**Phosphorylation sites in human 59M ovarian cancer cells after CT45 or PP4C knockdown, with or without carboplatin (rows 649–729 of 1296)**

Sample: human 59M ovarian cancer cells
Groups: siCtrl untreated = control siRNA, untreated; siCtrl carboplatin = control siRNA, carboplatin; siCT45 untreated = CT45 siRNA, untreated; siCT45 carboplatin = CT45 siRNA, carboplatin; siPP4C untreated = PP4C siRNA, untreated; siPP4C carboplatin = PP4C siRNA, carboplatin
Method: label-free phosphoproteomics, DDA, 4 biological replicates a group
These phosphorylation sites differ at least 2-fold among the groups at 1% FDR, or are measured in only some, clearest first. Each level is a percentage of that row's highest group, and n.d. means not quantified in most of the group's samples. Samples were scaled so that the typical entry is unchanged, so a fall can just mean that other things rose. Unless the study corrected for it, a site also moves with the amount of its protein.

Rho guanine nucleotide exchange factor 12 (ARHGEF12 S1389) [Q9NZN5] | siCtrl untreated = 90, siCtrl carboplatin = 100, siCT45 untreated = 44, siCT45 carboplatin = 50, siPP4C untreated = 46, siPP4C carboplatin = 42
Vimentin (VIM S430) [P08670] | siCtrl untreated = 94, siCtrl carboplatin = 100, siCT45 untreated = 45, siCT45 carboplatin = 53, siPP4C untreated = 71, siPP4C carboplatin = 58
Calcium-regulated heat-stable protein 1 (CARHSP1 S52) [Q9Y2V2] | siCtrl untreated = 100, siCtrl carboplatin = 87, siCT45 untreated = 57, siCT45 carboplatin = 43, siPP4C untreated = 59, siPP4C carboplatin = 50
Sodium-coupled neutral amino acid symporter 1 (SLC38A1 S25 and/or S28) [Q9H2H9] | siCtrl untreated = 29, siCtrl carboplatin = n.d., siCT45 untreated = n.d., siCT45 carboplatin = 100, siPP4C untreated = 40, siPP4C carboplatin = 79
PALM2-AKAP2 fusion protein (PALM2AKAP2 S624) [Q9Y2D5] | siCtrl untreated = 69, siCtrl carboplatin = 58, siCT45 untreated = 100, siCT45 carboplatin = 61, siPP4C untreated = 68, siPP4C carboplatin = 41
Cap-specific mRNA (nucleoside-2'-O-)-methyltransferase 1 (CMTR1 S63) [Q8N1G2] | siCtrl untreated = 46, siCtrl carboplatin = 33, siCT45 untreated = 71, siCT45 carboplatin = 72, siPP4C untreated = 66, siPP4C carboplatin = 100
Microtubule-associated protein 1S (MAP1S S655) [Q66K74] | siCtrl untreated = 31, siCtrl carboplatin = 33, siCT45 untreated = 44, siCT45 carboplatin = 100, siPP4C untreated = 80, siPP4C carboplatin = 75
Keratin, type I cytoskeletal 18 (KRT18 S7) [P05783] | siCtrl untreated = 100, siCtrl carboplatin = 94, siCT45 untreated = 49, siCT45 carboplatin = 47, siPP4C untreated = 83, siPP4C carboplatin = 61
Cordon-bleu protein-like 1 (COBLL1 S438 and/or S441) [Q53SF7] | siCtrl untreated = 46, siCtrl carboplatin = 43, siCT45 untreated = 76, siCT45 carboplatin = 80, siPP4C untreated = 92, siPP4C carboplatin = 100
Zinc finger transcription factor Trps1 (TRPS1 S1062) [Q9UHF7] | siCtrl untreated = 100, siCtrl carboplatin = 49, siCT45 untreated = 70, siCT45 carboplatin = 48, siPP4C untreated = 51, siPP4C carboplatin = 42
Calponin-3 (CNN3 S323) [Q15417] | siCtrl untreated = 63, siCtrl carboplatin = 67, siCT45 untreated = 64, siCT45 carboplatin = 100, siPP4C untreated = 54, siPP4C carboplatin = 43
Twinfilin-1 (TWF1 T349) [Q12792] | siCtrl untreated = n.d., siCtrl carboplatin = 100, siCT45 untreated = n.d., siCT45 carboplatin = n.d., siPP4C untreated = 48, siPP4C carboplatin = 32
Spectrin alpha chain, non-erythrocytic 1 (SPTAN1 S1031) [Q13813] | siCtrl untreated = 52, siCtrl carboplatin = n.d., siCT45 untreated = 27, siCT45 carboplatin = n.d., siPP4C untreated = 100, siPP4C carboplatin = 92
Serine/arginine repetitive matrix protein 2 (SRRM2 S1618) [Q9UQ35] | siCtrl untreated = 58, siCtrl carboplatin = 26, siCT45 untreated = 100, siCT45 carboplatin = 52, siPP4C untreated = n.d., siPP4C carboplatin = n.d.
RalBP1-associated Eps domain-containing protein 1 (REPS1 S537) [Q96D71] | siCtrl untreated = 32, siCtrl carboplatin = 41, siCT45 untreated = 89, siCT45 carboplatin = 100, siPP4C untreated = 89, siPP4C carboplatin = 72
Ran-binding protein 3 (RANBP3 T124) [Q9H6Z4] | siCtrl untreated = n.d., siCtrl carboplatin = 38, siCT45 untreated = 33, siCT45 carboplatin = 59, siPP4C untreated = 51, siPP4C carboplatin = 100
BAR/IMD domain-containing adapter protein 2-like 1 (BAIAP2L1 S354) [Q9UHR4] | siCtrl untreated = 100, siCtrl carboplatin = 77, siCT45 untreated = 51, siCT45 carboplatin = 37, siPP4C untreated = 48, siPP4C carboplatin = 40
Nectin-3 (NECTIN3 S465) [Q9NQS3] | siCtrl untreated = 54, siCtrl carboplatin = 48, siCT45 untreated = 100, siCT45 carboplatin = 83, siPP4C untreated = 48, siPP4C carboplatin = 55
Soluble lamin-associated protein of 75 kDa (FAM169A S635 and/or S636) [Q9Y6X4] | siCtrl untreated = 70, siCtrl carboplatin = 100, siCT45 untreated = 90, siCT45 carboplatin = 83, siPP4C untreated = 26, siPP4C carboplatin = 77
Ataxin-2-like protein (ATXN2L S335) [Q8WWM7] | siCtrl untreated = n.d., siCtrl carboplatin = 100, siCT45 untreated = 32, siCT45 carboplatin = n.d., siPP4C untreated = n.d., siPP4C carboplatin = n.d.
Transforming acidic coiled-coil-containing protein 2 (TACC2 S2317 and/or S2321) [O95359] | siCtrl untreated = 64, siCtrl carboplatin = 73, siCT45 untreated = 40, siCT45 carboplatin = 54, siPP4C untreated = 96, siPP4C carboplatin = 100
MAP7 domain-containing protein 1 (MAP7D1 S552) [Q3KQU3] | siCtrl untreated = 47, siCtrl carboplatin = 48, siCT45 untreated = 88, siCT45 carboplatin = 100, siPP4C untreated = 66, siPP4C carboplatin = 72
Mitotic checkpoint serine/threonine-protein kinase BUB1 beta (BUB1B S543) [O60566] | siCtrl untreated = 62, siCtrl carboplatin = 59, siCT45 untreated = 40, siCT45 carboplatin = 93, siPP4C untreated = 73, siPP4C carboplatin = 100
Rap guanine nucleotide exchange factor 6 (RAPGEF6 S1094) [Q8TEU7] | siCtrl untreated = 97, siCtrl carboplatin = 100, siCT45 untreated = 59, siCT45 carboplatin = 66, siPP4C untreated = 29, siPP4C carboplatin = 47
HIRA-interacting protein 3 (HIRIP3 S196 and/or S199) [Q9BW71] | siCtrl untreated = 33, siCtrl carboplatin = 39, siCT45 untreated = 60, siCT45 carboplatin = 92, siPP4C untreated = 100, siPP4C carboplatin = 68
Zinc finger protein 608 (ZNF608 S627) [Q9ULD9] | siCtrl untreated = 95, siCtrl carboplatin = 100, siCT45 untreated = 30, siCT45 carboplatin = 54, siPP4C untreated = 65, siPP4C carboplatin = 60
Transformer-2 protein homolog alpha (TRA2A T24) [Q13595] | siCtrl untreated = 70, siCtrl carboplatin = 39, siCT45 untreated = 100, siCT45 carboplatin = 44, siPP4C untreated = 54, siPP4C carboplatin = 42
RNA-binding protein 12B (RBM12B S638) [Q8IXT5] | siCtrl untreated = 83, siCtrl carboplatin = 64, siCT45 untreated = 36, siCT45 carboplatin = 68, siPP4C untreated = 100, siPP4C carboplatin = 57
Actin-binding LIM protein 1 (ABLIM1 S431 and/or S435) [O14639] | siCtrl untreated = 40, siCtrl carboplatin = n.d., siCT45 untreated = 66, siCT45 carboplatin = 100, siPP4C untreated = 29, siPP4C carboplatin = 50
Pyridoxal-dependent decarboxylase domain-containing protein 1 (PDXDC1 S722) [Q6P996] | siCtrl untreated = 37, siCtrl carboplatin = 40, siCT45 untreated = 100, siCT45 carboplatin = 53, siPP4C untreated = 38, siPP4C carboplatin = 38
DDB1- and CUL4-associated factor 5 (DCAF5 S648) [Q96JK2] | siCtrl untreated = n.d., siCtrl carboplatin = 26, siCT45 untreated = 47, siCT45 carboplatin = n.d., siPP4C untreated = 100, siPP4C carboplatin = 93
Nuclear receptor-binding protein (NRBP1 T431) [Q9UHY1] | siCtrl untreated = 84, siCtrl carboplatin = 100, siCT45 untreated = 69, siCT45 carboplatin = 98, siPP4C untreated = 34, siPP4C carboplatin = 37
Neuron navigator 3 (NAV3 S1186) [Q8IVL0] | siCtrl untreated = 42, siCtrl carboplatin = 37, siCT45 untreated = 100, siCT45 carboplatin = 68, siPP4C untreated = 54, siPP4C carboplatin = 50
Protein bicaudal C homolog 1 (BICC1 S637) [Q9H694] | siCtrl untreated = 36, siCtrl carboplatin = 58, siCT45 untreated = 77, siCT45 carboplatin = 100, siPP4C untreated = 45, siPP4C carboplatin = 29
C-Jun-amino-terminal kinase-interacting protein 4 (SPAG9 S329) [O60271] | siCtrl untreated = 59, siCtrl carboplatin = 38, siCT45 untreated = 100, siCT45 carboplatin = 65, siPP4C untreated = 49, siPP4C carboplatin = 43
Sulfate transporter (SLC26A2 S16) [P50443] | siCtrl untreated = 53, siCtrl carboplatin = 48, siCT45 untreated = 98, siCT45 carboplatin = 100, siPP4C untreated = 39, siPP4C carboplatin = 52
Unconventional myosin-Ic (MYO1C S736) [O00159] | siCtrl untreated = 100, siCtrl carboplatin = 78, siCT45 untreated = 40, siCT45 carboplatin = 29, siPP4C untreated = 53, siPP4C carboplatin = 52
Cdc42-interacting protein 4 (TRIP10 S375 and/or S378) [Q15642] | siCtrl untreated = 38, siCtrl carboplatin = 33, siCT45 untreated = 100, siCT45 carboplatin = 49, siPP4C untreated = 45, siPP4C carboplatin = 44
CAP-Gly domain-containing linker protein 1 (CLIP1/CLIP2 S348) [P30622] | siCtrl untreated = 100, siCtrl carboplatin = 82, siCT45 untreated = 26, siCT45 carboplatin = n.d., siPP4C untreated = 64, siPP4C carboplatin = 57
Zinc finger transcription factor Trps1 (TRPS1 S1066) [Q9UHF7] | siCtrl untreated = 100, siCtrl carboplatin = 67, siCT45 untreated = 42, siCT45 carboplatin = 40, siPP4C untreated = 44, siPP4C carboplatin = 38
Serine/threonine-protein kinase PAK 1 (PAK1 S199) [Q13153] | siCtrl untreated = 100, siCtrl carboplatin = 56, siCT45 untreated = 77, siCT45 carboplatin = 30, siPP4C untreated = 33, siPP4C carboplatin = 30
Mitogen-activated protein kinase kinase kinase kinase 4 (MAP4K4 S855) [O95819] | siCtrl untreated = 38, siCtrl carboplatin = 46, siCT45 untreated = 100, siCT45 carboplatin = 75, siPP4C untreated = 51, siPP4C carboplatin = 67
Nuclear receptor coactivator 7 (NCOA7 S179) [Q8NI08] | siCtrl untreated = 75, siCtrl carboplatin = 100, siCT45 untreated = 38, siCT45 carboplatin = 71, siPP4C untreated = 52, siPP4C carboplatin = 65
Heterogeneous nuclear ribonucleoprotein L-like (HNRNPLL S35) [Q8WVV9] | siCtrl untreated = 81, siCtrl carboplatin = 100, siCT45 untreated = 62, siCT45 carboplatin = 38, siPP4C untreated = 97, siPP4C carboplatin = 74
Sodium bicarbonate cotransporter 3 (SLC4A7 S84) [Q9Y6M7] | siCtrl untreated = 99, siCtrl carboplatin = 86, siCT45 untreated = 38, siCT45 carboplatin = 30, siPP4C untreated = 100, siPP4C carboplatin = 81
Tensin-3 (TNS3 S660) [Q68CZ2] | siCtrl untreated = 40, siCtrl carboplatin = 55, siCT45 untreated = 38, siCT45 carboplatin = 57, siPP4C untreated = 57, siPP4C carboplatin = 100
Palladin (PALLD S1116) [Q8WX93] | siCtrl untreated = 44, siCtrl carboplatin = 48, siCT45 untreated = 100, siCT45 carboplatin = 62, siPP4C untreated = 32, siPP4C carboplatin = 36
STE20-like serine/threonine-protein kinase (SLK S344) [Q9H2G2] | siCtrl untreated = 38, siCtrl carboplatin = 35, siCT45 untreated = 100, siCT45 carboplatin = 30, siPP4C untreated = 44, siPP4C carboplatin = 44
Serine/arginine repetitive matrix protein 2 (SRRM2 T1043) [Q9UQ35] | siCtrl untreated = 53, siCtrl carboplatin = 100, siCT45 untreated = 32, siCT45 carboplatin = n.d., siPP4C untreated = 46, siPP4C carboplatin = 96
Zinc finger C3HC-type protein 1 (ZC3HC1 S329) [Q86WB0] | siCtrl untreated = 36, siCtrl carboplatin = 36, siCT45 untreated = 60, siCT45 carboplatin = n.d., siPP4C untreated = 94, siPP4C carboplatin = 100
Cap-specific mRNA (nucleoside-2'-O-)-methyltransferase 1 (CMTR1 S66) [Q8N1G2] | siCtrl untreated = 46, siCtrl carboplatin = 33, siCT45 untreated = 72, siCT45 carboplatin = 72, siPP4C untreated = 66, siPP4C carboplatin = 100
High mobility group protein HMG-I/HMG-Y (HMGA1 S36) [P17096] | siCtrl untreated = 39, siCtrl carboplatin = 68, siCT45 untreated = 56, siCT45 carboplatin = 72, siPP4C untreated = 83, siPP4C carboplatin = 100
Serine/arginine repetitive matrix protein 2 (SRRM2 S1073) [Q9UQ35] | siCtrl untreated = 42, siCtrl carboplatin = 39, siCT45 untreated = 100, siCT45 carboplatin = 30, siPP4C untreated = 86, siPP4C carboplatin = 46
G protein-regulated inducer of neurite outgrowth 1 (GPRIN1 S615) [Q7Z2K8] | siCtrl untreated = 90, siCtrl carboplatin = 78, siCT45 untreated = 45, siCT45 carboplatin = n.d., siPP4C untreated = 100, siPP4C carboplatin = 50
Zinc finger protein 592 (ZNF592 S331 and/or S334) [Q92610] | siCtrl untreated = 28, siCtrl carboplatin = 59, siCT45 untreated = 100, siCT45 carboplatin = 95, siPP4C untreated = 55, siPP4C carboplatin = 89
MICAL-like protein 1 (MICALL1 S612) [Q8N3F8] | siCtrl untreated = 54, siCtrl carboplatin = 60, siCT45 untreated = 38, siCT45 carboplatin = 68, siPP4C untreated = 97, siPP4C carboplatin = 100
Serine/threonine-protein kinase DCLK1 (DCLK1 S332) [O15075] | siCtrl untreated = 33, siCtrl carboplatin = 50, siCT45 untreated = 88, siCT45 carboplatin = 100, siPP4C untreated = 35, siPP4C carboplatin = 45
CLIP-associating protein 2 (CLASP2 S503 and/or S507) [O75122] | siCtrl untreated = 35, siCtrl carboplatin = 49, siCT45 untreated = 72, siCT45 carboplatin = 100, siPP4C untreated = 99, siPP4C carboplatin = 73
Rho GTPase-activating protein 29 (ARHGAP29 S1185) [Q52LW3] | siCtrl untreated = 100, siCtrl carboplatin = 93, siCT45 untreated = 41, siCT45 carboplatin = 35, siPP4C untreated = 87, siPP4C carboplatin = 68
DnaJ homolog subfamily C member 2 (DNAJC2 S47) [Q99543] | siCtrl untreated = 74, siCtrl carboplatin = 56, siCT45 untreated = 100, siCT45 carboplatin = 67, siPP4C untreated = 51, siPP4C carboplatin = 41
Sorting nexin-11 (SNX11 S192 and/or S194) [Q9Y5W9] | siCtrl untreated = 40, siCtrl carboplatin = 45, siCT45 untreated = 76, siCT45 carboplatin = 100, siPP4C untreated = 50, siPP4C carboplatin = 63
Solute carrier family 23 member 2 (SLC23A2 S81) [Q9UGH3] | siCtrl untreated = 100, siCtrl carboplatin = 55, siCT45 untreated = 100, siCT45 carboplatin = 89, siPP4C untreated = 50, siPP4C carboplatin = 36
FYVE, RhoGEF and PH domain-containing protein 1 (FGD1 S116) [P98174] | siCtrl untreated = 60, siCtrl carboplatin = 69, siCT45 untreated = 34, siCT45 carboplatin = 100, siPP4C untreated = 61, siPP4C carboplatin = 93
Ral guanine nucleotide dissociation stimulator-like 3 (RGL3 S569) [Q3MIN7] | siCtrl untreated = 95, siCtrl carboplatin = 100, siCT45 untreated = 48, siCT45 carboplatin = 66, siPP4C untreated = 51, siPP4C carboplatin = 52
Ran-binding protein 3 (RANBP3 S244) [Q9H6Z4] | siCtrl untreated = 65, siCtrl carboplatin = 58, siCT45 untreated = 33, siCT45 carboplatin = 55, siPP4C untreated = 100, siPP4C carboplatin = 93
KH domain-containing, RNA-binding, signal transduction-associated protein 1 (KHDRBS1 S20) [Q07666] | siCtrl untreated = 100, siCtrl carboplatin = 95, siCT45 untreated = 41, siCT45 carboplatin = 55, siPP4C untreated = 52, siPP4C carboplatin = 65
C-Jun-amino-terminal kinase-interacting protein 4 (SPAG9 S268) [O60271] | siCtrl untreated = 78, siCtrl carboplatin = 62, siCT45 untreated = 100, siCT45 carboplatin = 95, siPP4C untreated = 44, siPP4C carboplatin = 59
Serine/arginine repetitive matrix protein 2 (SRRM2 S780) [Q9UQ35] | siCtrl untreated = 37, siCtrl carboplatin = 75, siCT45 untreated = 57, siCT45 carboplatin = 100, siPP4C untreated = 75, siPP4C carboplatin = 82
CLIP-associating protein 2 (CLASP2 S370) [O75122] | siCtrl untreated = 100, siCtrl carboplatin = 71, siCT45 untreated = 83, siCT45 carboplatin = 43, siPP4C untreated = 65, siPP4C carboplatin = 51
Serine/arginine repetitive matrix protein 2 (SRRM2 S912) [Q9UQ35] | siCtrl untreated = 36, siCtrl carboplatin = 55, siCT45 untreated = 75, siCT45 carboplatin = 100, siPP4C untreated = 45, siPP4C carboplatin = 72
Matrix-remodeling-associated protein 7 (MXRA7 S128) [P84157] | siCtrl untreated = 99, siCtrl carboplatin = 100, siCT45 untreated = 41, siCT45 carboplatin = 51, siPP4C untreated = 51, siPP4C carboplatin = 49
Nucleoprotein TPR (TPR S527) [P12270] | siCtrl untreated = 66, siCtrl carboplatin = n.d., siCT45 untreated = 100, siCT45 carboplatin = n.d., siPP4C untreated = 29, siPP4C carboplatin = 55
182 kDa tankyrase-1-binding protein (TNKS1BP1 S1545) [Q9C0C2] | siCtrl untreated = 59, siCtrl carboplatin = 100, siCT45 untreated = 29, siCT45 carboplatin = 59, siPP4C untreated = 63, siPP4C carboplatin = 74
Thyroid hormone receptor-associated protein 3 (THRAP3 S939) [Q9Y2W1] | siCtrl untreated = 68, siCtrl carboplatin = 90, siCT45 untreated = 47, siCT45 carboplatin = 100, siPP4C untreated = 45, siPP4C carboplatin = 83
DEAD-box helicase 27 (DDX27 S23 and/or S25) [Q96GQ7] | siCtrl untreated = 62, siCtrl carboplatin = 100, siCT45 untreated = 33, siCT45 carboplatin = 85, siPP4C untreated = 42, siPP4C carboplatin = 85
Transcription elongation factor A protein-like 3 (TCEAL3 S86) [Q969E4] | siCtrl untreated = n.d., siCtrl carboplatin = 38, siCT45 untreated = n.d., siCT45 carboplatin = n.d., siPP4C untreated = n.d., siPP4C carboplatin = 100
Chromosome alignment-maintaining phosphoprotein 1 (CHAMP1 S145) [Q96JM3] | siCtrl untreated = 100, siCtrl carboplatin = 99, siCT45 untreated = n.d., siCT45 carboplatin = 36, siPP4C untreated = 86, siPP4C carboplatin = 80
Supervillin (SVIL S261) [O95425] | siCtrl untreated = 45, siCtrl carboplatin = 38, siCT45 untreated = 51, siCT45 carboplatin = 100, siPP4C untreated = 48, siPP4C carboplatin = 74
Serine/threonine-protein kinase DCLK1 (DCLK1 S358) [O15075] | siCtrl untreated = 41, siCtrl carboplatin = 42, siCT45 untreated = 100, siCT45 carboplatin = 70, siPP4C untreated = 43, siPP4C carboplatin = 43
Nucleolar protein 56 (NOP56 S519) [O00567] | siCtrl untreated = 58, siCtrl carboplatin = 100, siCT45 untreated = 51, siCT45 carboplatin = 88, siPP4C untreated = 47, siPP4C carboplatin = 83
Serine/threonine-protein kinase PRP4 homolog (PRP4K S292) [Q13523] | siCtrl untreated = 50, siCtrl carboplatin = 42, siCT45 untreated = 100, siCT45 carboplatin = 62, siPP4C untreated = 35, siPP4C carboplatin = 34